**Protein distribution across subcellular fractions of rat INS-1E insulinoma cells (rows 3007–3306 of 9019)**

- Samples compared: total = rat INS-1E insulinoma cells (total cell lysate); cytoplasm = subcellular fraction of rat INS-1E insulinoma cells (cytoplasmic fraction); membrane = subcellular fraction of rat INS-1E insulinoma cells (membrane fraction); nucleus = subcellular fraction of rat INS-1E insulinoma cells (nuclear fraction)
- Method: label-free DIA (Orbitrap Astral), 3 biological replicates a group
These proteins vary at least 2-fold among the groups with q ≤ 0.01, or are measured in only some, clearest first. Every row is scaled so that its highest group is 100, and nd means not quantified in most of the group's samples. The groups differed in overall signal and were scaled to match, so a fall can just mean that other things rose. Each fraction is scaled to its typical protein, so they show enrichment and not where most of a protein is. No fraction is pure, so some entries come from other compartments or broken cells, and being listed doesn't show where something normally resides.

Gene,total,cytoplasm,membrane,nucleus
Cenpo,10,nd,9,100
Atg5,44,100,9,10
Suds3,31,10,72,100
Mcm10,7,nd,7,100
Elmo2,44,100,15,10
C9h2orf88,5,nd,51,100
Phf14,15,5,38,100
Tbc1d14,28,100,nd,5
Ube2i,100,59,3,48
Tbpl1,51,100,8,11
Psmd14,43,100,20,9
Ddx10,9,nd,6,100
Cox5a,5,nd,4,100
Plaa,47,100,16,11
Q5M888,40,100,9,6
Ywhah,49,100,8,20
Lamtor3,22,5,16,100
Slc7a4,33,7,59,100
Taf4,29,9,63,100
Ppp1r8,19,19,8,100
Galns,47,7,53,100
Pde12,49,100,37,10
Iqsec2,35,100,8,30
Fbxo7,53,100,8,4
Qtrt1,45,100,7,nd
Mcrs1,33,12,69,100
Rab3a,49,10,61,100
Acbd6,26,100,3,4
Lrrc14,37,100,8,18
Setd2,10,nd,9,100
Ppih,21,29,8,100
Ddx59,48,100,9,16
Mcm7,46,90,10,100
Engase,36,100,16,11
Sv2a,38,8,100,20
Plekha1,37,100,13,10
Bcr,38,100,10,26
Nom1,11,nd,18,100
Ehd3,41,100,9,nd
Mid1ip1,40,100,8,7
ENSRNOG00000063333,19,25,7,100
Snx3,67,100,33,9
Trim41,13,10,10,100
Ppwd1,17,9,15,100
Tmem184a,38,8,100,18
Rmc1,31,100,27,10
Atp5mc1,90,9,100,49
Naa25,43,100,41,9
Gipr,50,4,100,38
Rpl36l5,100,3,21,74
Tom1l1,30,100,7,8
Pi4k2a,36,8,100,25
Avl9,46,100,11,7
Septin5,39,100,7,8
Washc1,36,19,100,10
Sap30,21,9,47,100
Bloc1s3,30,100,22,2
Mcfd2,7,nd,100,5
Ociad1,50,6,76,100
Vrk1,27,9,100,17
Kras,89,8,100,82
Mcm4,45,73,10,100
Mga,16,9,27,100
Rab9b,43,8,100,58
Spop,8,nd,9,100
Brpf3,11,nd,10,100
Ubn2,38,8,85,100
Tmem70,38,4,100,14
Trappc8,42,100,36,10
Pygl,34,100,4,nd
Maco1,41,9,100,43
Zfp444,11,6,9,100
Supt20h,42,8,100,46
Snx24,35,100,9,11
Clasp1,46,9,100,76
Wasf2,35,100,31,9
Txndc5,70,4,100,70
Prc1,41,6,100,87
Hspa14,50,100,55,10
Tbc1d9b,54,100,9,11
Gipc1,42,100,6,33
Rsbn1l,19,9,37,100
Amdhd2,30,100,3,nd
Dsg2,16,7,32,100
Zfp780b-ps1,10,nd,6,100
Plxna1,56,10,98,100
Psmb9,57,100,12,6
Trim35,12,15,7,100
Pcsk1,59,6,100,67
Dtymk,50,100,38,8
Idh3B,31,nd,100,9
Sgta,25,100,4,3
Zmiz1,60,100,10,18
Etl4,24,35,11,100
Ctif,34,100,9,38
Cnpy2,45,4,100,14
Tent4b,17,11,13,100
Pphln1-ps1,4,nd,nd,100
Dot1l,9,nd,18,100
Vamp8,66,6,100,26
Ttc39a,27,100,4,4
ENSRNOG00000069417,20,48,10,100
Chchd3,12,nd,11,100
Phlpp2,31,100,9,nd
Lig4,48,100,33,11
Nsl1,20,8,10,100
Fbxo2,25,100,8,9
Erc2,12,10,8,100
Slc6a8,43,4,100,49
Pdpr,10,nd,12,100
Lamtor2,18,6,20,100
Ripk2,46,100,7,16
Tmf1,45,8,100,15
Emsy,33,10,100,22
Nipbl,11,nd,16,100
Stxbp2,47,100,10,11
Uimc1,39,8,100,47
Gtf2h4,27,9,60,100
Zfp106,9,nd,9,100
Crip2,50,100,4,4
Pcmt1,31,100,6,8
Gan,43,100,5,16
C17h5orf24,29,9,100,69
Dctn1,30,100,11,29
Mark4,15,12,18,100
Mios,24,10,25,100
Dnaja4,39,100,12,28
Snph,11,nd,11,100
Rapgef4,21,10,20,100
Agpat4,35,nd,100,12
Trak1,13,17,10,100
Bet1l,41,4,100,23
Psme4,38,100,15,11
Myl9,40,100,8,78
Ntaq1,23,100,nd,5
Cct2,44,100,34,10
Capns1,37,100,9,7
Hax1,40,4,100,43
Ptp4a1,25,4,50,100
Vps37b,27,100,7,nd
Tcf20,10,14,20,100
Cyth1,34,100,9,30
Dxo,59,100,14,9
Ppp1r1a,8,100,nd,nd
Med1,45,9,100,79
Tubal3,10,100,7,14
Nras,87,7,34,100
Micu2,13,nd,20,100
LOC103690393,8,4,4,100
Tex54,44,12,100,64
Tenm3,67,13,100,96
Flna,20,28,10,100
Emx1,5,nd,14,100
Mef2a,43,100,21,8
Prcp,82,9,100,27
Actr1b,31,100,9,38
Exoc8,43,100,14,10
Ddx55,31,12,71,100
Cdc42,100,94,17,13
Dhx33,13,5,16,100
Lgals3bp,54,4,100,77
Phax,28,100,11,17
Synj1,30,100,11,28
Ank3,15,10,22,100
Sp2,30,10,57,100
Pitpnm1,40,100,31,10
Morf4l1,32,9,100,30
Mylk2,12,nd,11,100
Lpin2,26,100,5,9
Kif2a,36,10,80,100
Ro60,47,100,15,12
Nsmce2,19,7,26,100
Rnf185,38,nd,100,5
Klhl14,41,100,6,30
Pld3,65,7,100,41
Krt8,25,44,10,100
Dync1i2,33,100,10,45
Ndufs6,12,nd,6,100
Rai14,12,15,16,100
Ywhag,46,100,9,24
Gls2,2,1,100,24
Hpca,34,100,3,15
Ppfia1,25,43,11,100
Snrnp200,13,11,12,100
Kctd10,26,48,11,100
Msn,35,100,11,13
Tomm40l,10,nd,7,100
Mnx1,59,100,16,7
Fem1a,31,100,nd,7
Smc5,12,nd,23,100
Msl1,23,8,41,100
Zfta,10,nd,15,100
Mix23,68,nd,100,5
Cyld,46,100,5,39
Nob1,32,100,10,14
Kmt5a,4,nd,nd,100
Ndc1,9,nd,13,100
Pdhx,33,3,100,14
Zwilch,30,100,2,8
Sesn2,46,100,8,18
Zfp948,12,7,11,100
Cxxc1,38,8,100,34
Ccnd2,33,100,6,nd
Mef2d,59,100,36,11
Alkbh3,38,100,6,9
Chmp2a,45,100,6,11
Wwc1,30,100,8,30
Smyd2,36,100,7,6
Desi1,47,100,6,11
Dnajc13,38,9,93,100
Tox4,34,9,88,100
Spin1,23,11,52,100
Hdhd3,41,12,100,11
Fxr1,27,11,33,100
Nosip,22,25,10,100
Stk10,32,100,8,8
Poll,61,100,10,11
Rmdn3,9,nd,8,100
Psd,31,13,51,100
Ndufa10,12,nd,17,100
Syp,42,8,100,29
Syt13,47,8,100,44
Slc35b2,37,7,100,37
Ppp1r13b,28,54,9,100
Tacc3,26,100,4,nd
Rab30,40,12,100,20
Neurl1b,9,nd,9,100
Pip4k2a,32,100,11,15
Trafd1,44,100,8,18
Eef2k,38,100,6,nd
Tax1bp1,42,86,10,100
C9h2orf49,37,7,100,40
Lrp11,48,9,100,50
Pank4,29,100,4,5
Abtb3,19,30,6,100
Cdh2,14,nd,10,100
AABR07034928.1,28,100,3,2
Usf2,29,8,36,100
Znf652,22,10,36,100
Myadm,24,6,51,100
Dusp11,10,nd,13,100
Rabggta,37,100,4,3
Zfp397,11,nd,9,100
Lztfl1,32,100,2,nd
Zfp605,7,nd,4,100
Muc13,77,8,100,59
Ppp1r13l,42,100,8,28
Rad23a,36,100,4,5
Hycc2,15,12,20,100
C15h14orf93,10,nd,8,100
Fam111a,32,12,100,27
Znf467,20,15,10,100
Fbxo11,18,7,27,100
Snx18,38,100,18,11
Cr1l,77,6,100,63
Ube2j1,49,6,100,23
Spen,10,13,20,100
Wdfy3,45,100,11,11
Ears2,56,100,8,16
Exosc4,18,8,15,100
Sco1,44,6,100,34
Zfp334,10,12,8,100
Exosc6,23,12,19,100
Sec16a,39,81,10,100
Amot,13,11,6,100
Pros1,47,9,100,42
Prpf40a,13,nd,13,100
Dennd1b,36,100,7,10
Tuba1c,28,100,10,38
Brd8,29,10,100,40
Wdr46,24,4,52,100
Dpp6,73,7,76,100
Atg16l1,42,100,9,9
Sh3glb1,44,100,11,8
Tcf25,30,100,15,11
Hlcs,44,100,9,44
Micu1,14,nd,23,100
Scg2,31,8,100,62
Qsox2,45,4,100,23
Ilkap,73,100,53,9
Pde8a,9,11,21,100
Onecut2,10,nd,10,100
Flywch1,9,nd,10,100
P16391,63,7,100,95
Reps2,35,100,10,47
Atp5mpl,70,nd,100,10
Nxn,30,100,4,nd
Lnpep,58,8,100,66
Napa,47,7,100,47
Git1,38,100,12,55
Vldlr,56,10,74,100
Mtrex,23,10,35,100
Dnajc11,11,nd,9,100
Zbtb43,10,nd,6,100
Scarb2,60,3,100,76
Prpf8,14,13,11,100
Meak7,29,7,20,100
Vps37c,34,100,6,6
Actr1a,33,100,11,41
Atp5f1e,57,nd,100,13